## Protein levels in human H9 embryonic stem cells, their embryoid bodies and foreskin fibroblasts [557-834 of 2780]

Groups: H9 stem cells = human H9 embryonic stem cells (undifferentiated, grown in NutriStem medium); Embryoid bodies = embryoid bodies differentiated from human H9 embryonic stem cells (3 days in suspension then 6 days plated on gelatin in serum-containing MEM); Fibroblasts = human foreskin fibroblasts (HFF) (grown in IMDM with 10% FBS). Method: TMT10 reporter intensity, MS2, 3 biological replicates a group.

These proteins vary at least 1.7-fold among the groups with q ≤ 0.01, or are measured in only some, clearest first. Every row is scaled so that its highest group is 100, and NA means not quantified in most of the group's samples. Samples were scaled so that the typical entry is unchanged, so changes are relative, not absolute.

KRT8 [P05787]: H9 stem cells = 62, Embryoid bodies = 100, Fibroblasts = 32; TGM2 [P21980]: H9 stem cells = 27, Embryoid bodies = 61, Fibroblasts = 100; MICAL2 [O94851]: H9 stem cells = 34, Embryoid bodies = 37, Fibroblasts = 100; CBX8 [Q9HC52]: H9 stem cells = 33, Embryoid bodies = 100, Fibroblasts = 85; TYMP [P19971]: H9 stem cells = 18, Embryoid bodies = 31, Fibroblasts = 100; LIN28B [A0A1B0GVD3]: H9 stem cells = 85, Embryoid bodies = 100, Fibroblasts = 35; LHX2 [P50458]: H9 stem cells = 34, Embryoid bodies = 100, Fibroblasts = 38; PLIN3 [O60664]: H9 stem cells = 35, Embryoid bodies = 40, Fibroblasts = 100; PIN4 [Q9Y237]: H9 stem cells = 100, Embryoid bodies = 91, Fibroblasts = 34; AFAP1 [Q8N556]: H9 stem cells = 35, Embryoid bodies = 48, Fibroblasts = 100; PAIP2B [Q9ULR5]: H9 stem cells = 100, Embryoid bodies = 79, Fibroblasts = 27; MROH1 [Q8NDA8]: H9 stem cells = 32, Embryoid bodies = 53, Fibroblasts = 100; RALGAPA1 [Q6GYQ0]: H9 stem cells = 35, Embryoid bodies = 46, Fibroblasts = 100; LCK [P06239]: H9 stem cells = 100, Embryoid bodies = 33, Fibroblasts = 31; PHLDA3 [Q9Y5J5]: H9 stem cells = 35, Embryoid bodies = 39, Fibroblasts = 100; COL22A1 [Q8NFW1]: H9 stem cells = 34, Embryoid bodies = 100, Fibroblasts = 47; FOSL1 [P15407]: H9 stem cells = 24, Embryoid bodies = 31, Fibroblasts = 100; MYO1C [O00159]: H9 stem cells = 35, Embryoid bodies = 40, Fibroblasts = 100; SERINC3 [Q13530]: H9 stem cells = 40, Embryoid bodies = 34, Fibroblasts = 100; ZNF664 [Q8N3J9]: H9 stem cells = 50, Embryoid bodies = 100, Fibroblasts = 27; ORM1 [P02763]: H9 stem cells = 100, Embryoid bodies = 30, Fibroblasts = 31; HES1 [Q14469]: H9 stem cells = 28, Embryoid bodies = 100, Fibroblasts = 31; DUSP9 [Q99956]: H9 stem cells = 33, Embryoid bodies = 100, Fibroblasts = 30; RUFY2 [Q8WXA3]: H9 stem cells = 35, Embryoid bodies = 35, Fibroblasts = 100.
VAMP3 [Q15836]: H9 stem cells = 35, Embryoid bodies = 49, Fibroblasts = 100; EIF5A2 [Q9GZV4]: H9 stem cells = 22, Embryoid bodies = 21, Fibroblasts = 100; SIX6 [O95475]: H9 stem cells = 30, Embryoid bodies = 100, Fibroblasts = 31; PTGES [O14684]: H9 stem cells = 35, Embryoid bodies = 42, Fibroblasts = 100; OAF [Q86UD1]: H9 stem cells = 31, Embryoid bodies = 47, Fibroblasts = 100; NEDD9 [Q14511]: H9 stem cells = 23, Embryoid bodies = 100, Fibroblasts = 55; SIL1 [Q9H173]: H9 stem cells = 34, Embryoid bodies = 37, Fibroblasts = 100; ZNF724 [A8MTY0]: H9 stem cells = 100, Embryoid bodies = 76, Fibroblasts = 34; AGPAT3 [Q9NRZ7]: H9 stem cells = 33, Embryoid bodies = 53, Fibroblasts = 100; APBB1IP [Q7Z5R6]: H9 stem cells = 19, Embryoid bodies = 20, Fibroblasts = 100; CTBS [Q01459]: H9 stem cells = 32, Embryoid bodies = 53, Fibroblasts = 100; GMNN [O75496]: H9 stem cells = 100, Embryoid bodies = 51, Fibroblasts = 33; GOLGA3 [Q08378]: H9 stem cells = 36, Embryoid bodies = 37, Fibroblasts = 100; MIS18A [Q9NYP9]: H9 stem cells = 100, Embryoid bodies = 62, Fibroblasts = 34; PROM1 [O43490]: H9 stem cells = 100, Embryoid bodies = 69, Fibroblasts = 35; SOAT1 [P35610]: H9 stem cells = 35, Embryoid bodies = 50, Fibroblasts = 100; LUM [P51884]: H9 stem cells = 31, Embryoid bodies = 50, Fibroblasts = 100; CNN1 [P51911]: H9 stem cells = 35, Embryoid bodies = 100, Fibroblasts = 52; BST2 [Q10589]: H9 stem cells = 86, Embryoid bodies = 100, Fibroblasts = 26; ZNF703 [Q9H7S9]: H9 stem cells = 22, Embryoid bodies = 43, Fibroblasts = 100; PDLIM4 [P50479]: H9 stem cells = 35, Embryoid bodies = 50, Fibroblasts = 100; PVR [P15151]: H9 stem cells = 31, Embryoid bodies = 30, Fibroblasts = 100; CBX5 [P45973]: H9 stem cells = 70, Embryoid bodies = 100, Fibroblasts = 36; MPRIP [Q6WCQ1]: H9 stem cells = 36, Embryoid bodies = 43, Fibroblasts = 100.
BAG2 [O95816]: H9 stem cells = 57, Embryoid bodies = 35, Fibroblasts = 100; EML2 [O95834]: H9 stem cells = 36, Embryoid bodies = 36, Fibroblasts = 100; NASP [P49321]: H9 stem cells = 100, Embryoid bodies = 91, Fibroblasts = 36; CPPED1 [Q9BRF8]: H9 stem cells = 36, Embryoid bodies = 43, Fibroblasts = 100; IRF9 [Q00978]: H9 stem cells = 30, Embryoid bodies = 38, Fibroblasts = 100; CNMD [O75829]: H9 stem cells = 100, Embryoid bodies = 36, Fibroblasts = 38; DNMT3A [Q9Y6K1]: H9 stem cells = 100, Embryoid bodies = 71, Fibroblasts = 36; QSOX1 [O00391]: H9 stem cells = 36, Embryoid bodies = 36, Fibroblasts = 100; PPM1E [Q8WY54]: H9 stem cells = 83, Embryoid bodies = 100, Fibroblasts = 36; ZBTB7A [O95365]: H9 stem cells = 39, Embryoid bodies = 36, Fibroblasts = 100; MYADM [Q96S97]: H9 stem cells = 35, Embryoid bodies = 47, Fibroblasts = 100; BCL7A [Q4VC05]: H9 stem cells = 42, Embryoid bodies = 100, Fibroblasts = 28; EPB41 [P11171]: H9 stem cells = 78, Embryoid bodies = 100, Fibroblasts = 36; C1orf226 [A1L170]: H9 stem cells = 100, Embryoid bodies = 77, Fibroblasts = 26; P4HA1 [P13674]: H9 stem cells = 36, Embryoid bodies = 72, Fibroblasts = 100; ACTN4 [K7EJH8]: H9 stem cells = 52, Embryoid bodies = 100, Fibroblasts = 28; RELA [Q04206]: H9 stem cells = 36, Embryoid bodies = 50, Fibroblasts = 100; H1-0 [P07305]: H9 stem cells = 37, Embryoid bodies = 100, Fibroblasts = 40; SPIN4 [Q56A73]: H9 stem cells = 100, Embryoid bodies = 39, Fibroblasts = 27; CYP2S1 [Q96SQ9]: H9 stem cells = 100, Embryoid bodies = 54, Fibroblasts = 36; CDH6 [P55285]: H9 stem cells = 31, Embryoid bodies = 100, Fibroblasts = 44; NIPSNAP1 [Q9BPW8]: H9 stem cells = 64, Embryoid bodies = 100, Fibroblasts = 36; CCBE1 [Q6UXH8]: H9 stem cells = 31, Embryoid bodies = 30, Fibroblasts = 100; CALHM5 [Q8N5C1]: H9 stem cells = 31, Embryoid bodies = 38, Fibroblasts = 100.
MAP2K6 [P52564]: H9 stem cells = 66, Embryoid bodies = 100, Fibroblasts = 32; IAH1 [Q2TAA2]: H9 stem cells = 36, Embryoid bodies = 48, Fibroblasts = 100; STRBP [Q96SI9]: H9 stem cells = 100, Embryoid bodies = 91, Fibroblasts = 37; IDUA [P35475]: H9 stem cells = 35, Embryoid bodies = 77, Fibroblasts = 100; TFAM [Q00059]: H9 stem cells = 100, Embryoid bodies = 93, Fibroblasts = 37; KANK2 [Q63ZY3]: H9 stem cells = 44, Embryoid bodies = 37, Fibroblasts = 100; THBS4 [P35443]: H9 stem cells = 34, Embryoid bodies = 67, Fibroblasts = 100; PLS1 [Q14651]: H9 stem cells = 100, Embryoid bodies = 79, Fibroblasts = 36; RECK [O95980]: H9 stem cells = 35, Embryoid bodies = 35, Fibroblasts = 100; ERBIN [Q96RT1]: H9 stem cells = 36, Embryoid bodies = 45, Fibroblasts = 100; NUP210 [Q8TEM1]: H9 stem cells = 72, Embryoid bodies = 100, Fibroblasts = 36; PNPO [Q9NVS9]: H9 stem cells = 33, Embryoid bodies = 43, Fibroblasts = 100; WLS [Q5T9L3]: H9 stem cells = 31, Embryoid bodies = 100, Fibroblasts = 79; ARHGEF12 [Q9NZN5]: H9 stem cells = 35, Embryoid bodies = 50, Fibroblasts = 100; EMILIN2 [Q9BXX0]: H9 stem cells = 35, Embryoid bodies = 100, Fibroblasts = 92; KALRN [O60229]: H9 stem cells = 41, Embryoid bodies = 29, Fibroblasts = 100; VASN [Q6EMK4]: H9 stem cells = 27, Embryoid bodies = 33, Fibroblasts = 100; NF2 [P35240]: H9 stem cells = 37, Embryoid bodies = 41, Fibroblasts = 100; BAG3 [O95817]: H9 stem cells = 36, Embryoid bodies = 48, Fibroblasts = 100; MARCKSL1 [P49006]: H9 stem cells = 98, Embryoid bodies = 100, Fibroblasts = 37; CPVL [Q9H3G5]: H9 stem cells = 73, Embryoid bodies = 100, Fibroblasts = 35; CD151 [P48509]: H9 stem cells = 35, Embryoid bodies = 43, Fibroblasts = 100; TRIM71 [Q2Q1W2]: H9 stem cells = 100, Embryoid bodies = 82, Fibroblasts = 37; FOXO1 [Q12778]: H9 stem cells = 100, Embryoid bodies = 50, Fibroblasts = 33.
SAMD11 [Q96NU1]: H9 stem cells = 31, Embryoid bodies = 95, Fibroblasts = 100; PALLD [Q8WX93]: H9 stem cells = 35, Embryoid bodies = 72, Fibroblasts = 100; NR2F2 [P24468]: H9 stem cells = 34, Embryoid bodies = 78, Fibroblasts = 100; FAM120A [Q9NZB2]: H9 stem cells = 37, Embryoid bodies = 39, Fibroblasts = 100; FKBP7 [Q9Y680]: H9 stem cells = 32, Embryoid bodies = 61, Fibroblasts = 100; STC2 [O76061]: H9 stem cells = 35, Embryoid bodies = 73, Fibroblasts = 100; MTARC1 [Q5VT66]: H9 stem cells = 100, Embryoid bodies = 91, Fibroblasts = 37; TCF7L1 [Q9HCS4]: H9 stem cells = 100, Embryoid bodies = 48, Fibroblasts = 35; CLU [P10909]: H9 stem cells = 59, Embryoid bodies = 100, Fibroblasts = 37; RAX [Q9Y2V3]: H9 stem cells = 32, Embryoid bodies = 100, Fibroblasts = 54; SARDH [Q9UL12]: H9 stem cells = 100, Embryoid bodies = 94, Fibroblasts = 33; SLC35F6 [Q8N357]: H9 stem cells = 35, Embryoid bodies = 41, Fibroblasts = 100; LTBP1 [Q14766]: H9 stem cells = 37, Embryoid bodies = 100, Fibroblasts = 50; SBDS [Q9Y3A5]: H9 stem cells = 37, Embryoid bodies = 47, Fibroblasts = 100; ACTN4 [O43707]: H9 stem cells = 37, Embryoid bodies = 52, Fibroblasts = 100; ENDOD1 [O94919]: H9 stem cells = 34, Embryoid bodies = 41, Fibroblasts = 100; HMGN5 [P82970]: H9 stem cells = 100, Embryoid bodies = 91, Fibroblasts = 33; EHD1 [Q9H4M9]: H9 stem cells = 38, Embryoid bodies = 39, Fibroblasts = 100; ASNS [P08243]: H9 stem cells = 100, Embryoid bodies = 37, Fibroblasts = 61; ICA1L [Q8NDH6]: H9 stem cells = 36, Embryoid bodies = 32, Fibroblasts = 100; KHDRBS2 [Q5VWX1]: H9 stem cells = 66, Embryoid bodies = 100, Fibroblasts = 32; HMGB3 [O15347]: H9 stem cells = 89, Embryoid bodies = 100, Fibroblasts = 36; ZNF85 [Q03923]: H9 stem cells = 100, Embryoid bodies = 39, Fibroblasts = 29; SLC38A1 [Q9H2H9]: H9 stem cells = 100, Embryoid bodies = 57, Fibroblasts = 37.
SIX3 [O95343]: H9 stem cells = 36, Embryoid bodies = 100, Fibroblasts = 60; CMPK1 [P30085]: H9 stem cells = 37, Embryoid bodies = 49, Fibroblasts = 100; TMX3 [Q96JJ7]: H9 stem cells = 38, Embryoid bodies = 46, Fibroblasts = 100; ANP32A [P39687]: H9 stem cells = 74, Embryoid bodies = 100, Fibroblasts = 35; ARHGAP22 [Q7Z5H3]: H9 stem cells = 37, Embryoid bodies = 32, Fibroblasts = 100; NFKB1 [P19838]: H9 stem cells = 35, Embryoid bodies = 48, Fibroblasts = 100; ZBTB16 [Q05516]: H9 stem cells = 32, Embryoid bodies = 100, Fibroblasts = 35; MLPH [Q9BV36]: H9 stem cells = 28, Embryoid bodies = 32, Fibroblasts = 100; MSI2 [Q96DH6]: H9 stem cells = 42, Embryoid bodies = 100, Fibroblasts = 36; CLIP1 [P30622]: H9 stem cells = 38, Embryoid bodies = 45, Fibroblasts = 100; OARD1 [Q9Y530]: H9 stem cells = 73, Embryoid bodies = 100, Fibroblasts = 35; MMP14 [P50281]: H9 stem cells = 38, Embryoid bodies = 45, Fibroblasts = 100; SEPTIN3 [Q9UH03]: H9 stem cells = 81, Embryoid bodies = 100, Fibroblasts = 38; CCDC93 [Q567U6]: H9 stem cells = 37, Embryoid bodies = 59, Fibroblasts = 100; DPYD [Q12882]: H9 stem cells = 34, Embryoid bodies = 71, Fibroblasts = 100; PLOD1 [Q02809]: H9 stem cells = 38, Embryoid bodies = 46, Fibroblasts = 100; MFAP2 [P55001]: H9 stem cells = 46, Embryoid bodies = 100, Fibroblasts = 38; HOOK3 [Q86VS8]: H9 stem cells = 37, Embryoid bodies = 54, Fibroblasts = 100; CACNA2D2 [Q9NY47]: H9 stem cells = 66, Embryoid bodies = 100, Fibroblasts = 37; DPYSL4 [O14531]: H9 stem cells = 49, Embryoid bodies = 100, Fibroblasts = 38; ADD2 [P35612]: H9 stem cells = 92, Embryoid bodies = 100, Fibroblasts = 38; SYN3 [O14994]: H9 stem cells = 100, Embryoid bodies = 59, Fibroblasts = 33; RHOB [P62745]: H9 stem cells = 37, Embryoid bodies = 100, Fibroblasts = 65; IQGAP1 [P46940]: H9 stem cells = 43, Embryoid bodies = 38, Fibroblasts = 100.
STON2 [Q8WXE9]: H9 stem cells = 81, Embryoid bodies = 100, Fibroblasts = 38; TMCO3 [Q6UWJ1]: H9 stem cells = 37, Embryoid bodies = 49, Fibroblasts = 100; PKP2 [Q99959]: H9 stem cells = 62, Embryoid bodies = 100, Fibroblasts = 37; SRP14 [P37108]: H9 stem cells = 87, Embryoid bodies = 100, Fibroblasts = 38; RRAS [P10301]: H9 stem cells = 38, Embryoid bodies = 43, Fibroblasts = 100; AXL [P30530]: H9 stem cells = 36, Embryoid bodies = 46, Fibroblasts = 100; DHCR24 [Q15392]: H9 stem cells = 100, Embryoid bodies = 41, Fibroblasts = 38; REXO2 [Q9Y3B8]: H9 stem cells = 62, Embryoid bodies = 38, Fibroblasts = 100; HP1BP3 [Q5SSJ5]: H9 stem cells = 38, Embryoid bodies = 100, Fibroblasts = 77; SPRYD7 [Q5W111]: H9 stem cells = 38, Embryoid bodies = 45, Fibroblasts = 100; ARHGEF16 [Q5VV41]: H9 stem cells = 100, Embryoid bodies = 69, Fibroblasts = 38; CBX2 [Q14781]: H9 stem cells = 100, Embryoid bodies = 79, Fibroblasts = 33; IMPA2 [O14732]: H9 stem cells = 100, Embryoid bodies = 84, Fibroblasts = 38; GLDC [P23378]: H9 stem cells = 94, Embryoid bodies = 100, Fibroblasts = 39; PPP1R9B [Q96SB3]: H9 stem cells = 38, Embryoid bodies = 54, Fibroblasts = 100; PPIL3 [Q9H2H8]: H9 stem cells = 100, Embryoid bodies = 95, Fibroblasts = 39; PCLAF [Q15004]: H9 stem cells = 100, Embryoid bodies = 40, Fibroblasts = 36; NOS1AP [O75052]: H9 stem cells = 100, Embryoid bodies = 81, Fibroblasts = 38; H1-3 [P16402]: H9 stem cells = 65, Embryoid bodies = 100, Fibroblasts = 38; ACADVL [P49748]: H9 stem cells = 38, Embryoid bodies = 48, Fibroblasts = 100; AKT1 [P31749]: H9 stem cells = 38, Embryoid bodies = 57, Fibroblasts = 100; TMEM164 [Q5U3C3]: H9 stem cells = 79, Embryoid bodies = 100, Fibroblasts = 29; ARID3B [Q8IVW6]: H9 stem cells = 100, Embryoid bodies = 75, Fibroblasts = 38; RIOK1 [Q9BRS2]: H9 stem cells = 55, Embryoid bodies = 38, Fibroblasts = 100.
SLC6A8 [P48029]: H9 stem cells = 100, Embryoid bodies = 25, Fibroblasts = 27; FNDC3B [Q53EP0]: H9 stem cells = 41, Embryoid bodies = 38, Fibroblasts = 100; DOCK5 [Q9H7D0]: H9 stem cells = 38, Embryoid bodies = 37, Fibroblasts = 100; CKMT1A [P12532]: H9 stem cells = 100, Embryoid bodies = 60, Fibroblasts = 38; MVB12A [Q96EY5]: H9 stem cells = 38, Embryoid bodies = 44, Fibroblasts = 100; SERPINF1 [P36955]: H9 stem cells = 32, Embryoid bodies = 100, Fibroblasts = 37; SNCG [O76070]: H9 stem cells = 100, Embryoid bodies = 42, Fibroblasts = 37; FADS3 [Q9Y5Q0]: H9 stem cells = 40, Embryoid bodies = 38, Fibroblasts = 100; NCOA7 [Q8NI08]: H9 stem cells = 37, Embryoid bodies = 44, Fibroblasts = 100; CDC25A [P30304]: H9 stem cells = 100, Embryoid bodies = 91, Fibroblasts = 39; PRKAA1 [Q13131]: H9 stem cells = 38, Embryoid bodies = 52, Fibroblasts = 100; CTSL [P07711]: H9 stem cells = 38, Embryoid bodies = 37, Fibroblasts = 100; MAPRE3 [Q9UPY8]: H9 stem cells = 39, Embryoid bodies = 47, Fibroblasts = 100; GNAO1 [P09471]: H9 stem cells = 100, Embryoid bodies = 57, Fibroblasts = 36; NLGN4X/NLGN4Y [Q8N0W4]: H9 stem cells = 100, Embryoid bodies = 64, Fibroblasts = 38; PGM5 [Q15124]: H9 stem cells = 36, Embryoid bodies = 100, Fibroblasts = 47; MPP1 [Q00013]: H9 stem cells = 37, Embryoid bodies = 41, Fibroblasts = 100; CHEK2 [O96017]: H9 stem cells = 100, Embryoid bodies = 89, Fibroblasts = 38; LMF2 [Q9BU23]: H9 stem cells = 37, Embryoid bodies = 47, Fibroblasts = 100; SPINT2 [O43291]: H9 stem cells = 100, Embryoid bodies = 54, Fibroblasts = 29; GNPDA2 [Q8TDQ7]: H9 stem cells = 34, Embryoid bodies = 48, Fibroblasts = 100; STX2 [P32856]: H9 stem cells = 33, Embryoid bodies = 47, Fibroblasts = 100; GOPC [Q9HD26]: H9 stem cells = 39, Embryoid bodies = 43, Fibroblasts = 100; ERO1A [Q96HE7]: H9 stem cells = 39, Embryoid bodies = 56, Fibroblasts = 100.
ITGA4 [P13612]: H9 stem cells = 38, Embryoid bodies = 38, Fibroblasts = 100; MAP3K20 [Q9NYL2]: H9 stem cells = 39, Embryoid bodies = 51, Fibroblasts = 100; CDH3 [P22223]: H9 stem cells = 100, Embryoid bodies = 55, Fibroblasts = 39; CTIF [O43310]: H9 stem cells = 40, Embryoid bodies = 40, Fibroblasts = 100; COL4A2 [P08572]: H9 stem cells = 39, Embryoid bodies = 100, Fibroblasts = 62; GCLM [P48507]: H9 stem cells = 61, Embryoid bodies = 38, Fibroblasts = 100; LGALS3BP [Q08380]: H9 stem cells = 61, Embryoid bodies = 100, Fibroblasts = 39; PICALM [Q13492]: H9 stem cells = 39, Embryoid bodies = 48, Fibroblasts = 100; SFRP1 [Q8N474]: H9 stem cells = 100, Embryoid bodies = 68, Fibroblasts = 39; PTGR1 [Q14914]: H9 stem cells = 38, Embryoid bodies = 63, Fibroblasts = 100; BCAR3 [O75815]: H9 stem cells = 37, Embryoid bodies = 51, Fibroblasts = 100; HMX1 [Q9NP08]: H9 stem cells = 32, Embryoid bodies = 86, Fibroblasts = 100; STEAP1 [Q9UHE8]: H9 stem cells = 36, Embryoid bodies = 28, Fibroblasts = 100; IGF2BP1 [Q9NZI8]: H9 stem cells = 86, Embryoid bodies = 100, Fibroblasts = 39; RAB3A [P20336]: H9 stem cells = 34, Embryoid bodies = 41, Fibroblasts = 100; FOSL2 [P15408]: H9 stem cells = 26, Embryoid bodies = 40, Fibroblasts = 100; ARHGAP29 [Q52LW3]: H9 stem cells = 34, Embryoid bodies = 56, Fibroblasts = 100; ITGA5 [P08648]: H9 stem cells = 39, Embryoid bodies = 45, Fibroblasts = 100; FDFT1 [P37268]: H9 stem cells = 100, Embryoid bodies = 50, Fibroblasts = 39; SASH1 [O94885]: H9 stem cells = 43, Embryoid bodies = 40, Fibroblasts = 100; MGAT1 [P26572]: H9 stem cells = 49, Embryoid bodies = 39, Fibroblasts = 100; UGP2 [Q16851]: H9 stem cells = 100, Embryoid bodies = 53, Fibroblasts = 39; HCLS1 [P14317]: H9 stem cells = 40, Embryoid bodies = 34, Fibroblasts = 100; CNTRL [Q7Z7A1]: H9 stem cells = 32, Embryoid bodies = 41, Fibroblasts = 100.
SCP2 [P22307]: H9 stem cells = 39, Embryoid bodies = 49, Fibroblasts = 100; TOP2A [P11388]: H9 stem cells = 100, Embryoid bodies = 58, Fibroblasts = 39; PIPOX [Q9P0Z9]: H9 stem cells = 100, Embryoid bodies = 49, Fibroblasts = 37; TNFRSF12A [Q9NP84]: H9 stem cells = 33, Embryoid bodies = 35, Fibroblasts = 100; TGFB2 [P61812]: H9 stem cells = 30, Embryoid bodies = 100, Fibroblasts = 31; PLEKHA7 [Q6IQ23]: H9 stem cells = 72, Embryoid bodies = 100, Fibroblasts = 39; PPFIBP1 [Q86W92]: H9 stem cells = 40, Embryoid bodies = 42, Fibroblasts = 100; TAOK3 [Q9H2K8]: H9 stem cells = 44, Embryoid bodies = 39, Fibroblasts = 100; NUAK2 [Q9H093]: H9 stem cells = 40, Embryoid bodies = 100, Fibroblasts = 28; EPG5 [Q9HCE0]: H9 stem cells = 38, Embryoid bodies = 42, Fibroblasts = 100; CRYAA [P02489]: H9 stem cells = 30, Embryoid bodies = 100, Fibroblasts = 28; GNG12 [Q9UBI6]: H9 stem cells = 36, Embryoid bodies = 54, Fibroblasts = 100; PARP1 [P09874]: H9 stem cells = 100, Embryoid bodies = 100, Fibroblasts = 41; GAS6 [Q14393]: H9 stem cells = 37, Embryoid bodies = 39, Fibroblasts = 100; ADAMTS2 [O95450]: H9 stem cells = 31, Embryoid bodies = 31, Fibroblasts = 100; PRIM1 [P49642]: H9 stem cells = 100, Embryoid bodies = 78, Fibroblasts = 39; PIR [O00625]: H9 stem cells = 100, Embryoid bodies = 64, Fibroblasts = 39; OSBPL3 [Q9H4L5]: H9 stem cells = 38, Embryoid bodies = 53, Fibroblasts = 100; DPP7 [Q9UHL4]: H9 stem cells = 36, Embryoid bodies = 70, Fibroblasts = 100; BICD2 [Q8TD16]: H9 stem cells = 40, Embryoid bodies = 43, Fibroblasts = 100; MAB21L1 [Q13394]: H9 stem cells = 31, Embryoid bodies = 100, Fibroblasts = 79; F11R [Q9Y624]: H9 stem cells = 100, Embryoid bodies = 60, Fibroblasts = 39; RHOBTB3 [O94955]: H9 stem cells = 33, Embryoid bodies = 43, Fibroblasts = 100; CLTB [P09497]: H9 stem cells = 40, Embryoid bodies = 57, Fibroblasts = 100.
PRSS23 [O95084]: H9 stem cells = 40, Embryoid bodies = 68, Fibroblasts = 100; UNC93B1 [Q9H1C4]: H9 stem cells = 62, Embryoid bodies = 28, Fibroblasts = 100; TPP1 [O14773]: H9 stem cells = 40, Embryoid bodies = 100, Fibroblasts = 95; SAP30 [O75446]: H9 stem cells = 86, Embryoid bodies = 100, Fibroblasts = 40; LRP10 [Q7Z4F1]: H9 stem cells = 30, Embryoid bodies = 28, Fibroblasts = 100; ZC4H2 [Q9NQZ6]: H9 stem cells = 100, Embryoid bodies = 60, Fibroblasts = 35; SNCB [Q16143]: H9 stem cells = 100, Embryoid bodies = 74, Fibroblasts = 38; SLC38A2 [Q96QD8]: H9 stem cells = 66, Embryoid bodies = 35, Fibroblasts = 100; LBR [Q14739]: H9 stem cells = 60, Embryoid bodies = 100, Fibroblasts = 40; ALDH5A1 [P51649]: H9 stem cells = 44, Embryoid bodies = 100, Fibroblasts = 39; CRABP2 [P29373]: H9 stem cells = 34, Embryoid bodies = 100, Fibroblasts = 34; TNS2 [Q63HR2]: H9 stem cells = 36, Embryoid bodies = 36, Fibroblasts = 100; EPHB3 [P54753]: H9 stem cells = 36, Embryoid bodies = 73, Fibroblasts = 100; SLC25A16 [P16260]: H9 stem cells = 24, Embryoid bodies = 34, Fibroblasts = 100; SALL2 [Q9Y467]: H9 stem cells = 100, Embryoid bodies = 88, Fibroblasts = 40; SUN2 [Q9UH99]: H9 stem cells = 40, Embryoid bodies = 69, Fibroblasts = 100; ARHGDIA [P52565]: H9 stem cells = 40, Embryoid bodies = 44, Fibroblasts = 100; CLIC3 [O95833]: H9 stem cells = 25, Embryoid bodies = 31, Fibroblasts = 100; HTRA1 [Q92743]: H9 stem cells = 40, Embryoid bodies = 74, Fibroblasts = 100; CGNL1 [Q0VF96]: H9 stem cells = 100, Embryoid bodies = 49, Fibroblasts = 36; SMYD2 [Q9NRG4]: H9 stem cells = 34, Embryoid bodies = 64, Fibroblasts = 100; TMT1A [Q9H8H3]: H9 stem cells = 100, Embryoid bodies = 39, Fibroblasts = 38; GFRA1 [P56159]: H9 stem cells = 34, Embryoid bodies = 100, Fibroblasts = 38; TNFRSF10D [Q9UBN6]: H9 stem cells = 28, Embryoid bodies = 31, Fibroblasts = 100.
MYL9 [P24844]: H9 stem cells = 40, Embryoid bodies = 75, Fibroblasts = 100; LRRC59 [Q96AG4]: H9 stem cells = 47, Embryoid bodies = 41, Fibroblasts = 100; NR3C1 [P04150]: H9 stem cells = 55, Embryoid bodies = 39, Fibroblasts = 100; ARHGAP19 [Q14CB8]: H9 stem cells = 100, Embryoid bodies = 74, Fibroblasts = 36; ABI3BP [Q7Z7G0]: H9 stem cells = 30, Embryoid bodies = 28, Fibroblasts = 100; RTL8A/RTL8C/RTL8B [Q9BWD3]: H9 stem cells = 39, Embryoid bodies = 40, Fibroblasts = 100; LRG1 [P02750]: H9 stem cells = 100, Embryoid bodies = 38, Fibroblasts = 45; CAMKV [Q8NCB2]: H9 stem cells = 100, Embryoid bodies = 39, Fibroblasts = 39; LASP1 [Q14847]: H9 stem cells = 43, Embryoid bodies = 41, Fibroblasts = 100; ERGIC1 [Q969X5]: H9 stem cells = 40, Embryoid bodies = 49, Fibroblasts = 100; ACTN1 [P12814]: H9 stem cells = 40, Embryoid bodies = 47, Fibroblasts = 100; CUTC [Q9NTM9]: H9 stem cells = 100, Embryoid bodies = 86, Fibroblasts = 41; CILP [O75339]: H9 stem cells = 31, Embryoid bodies = 41, Fibroblasts = 100; SAMD9L [Q8IVG5]: H9 stem cells = 19, Embryoid bodies = 18, Fibroblasts = 100.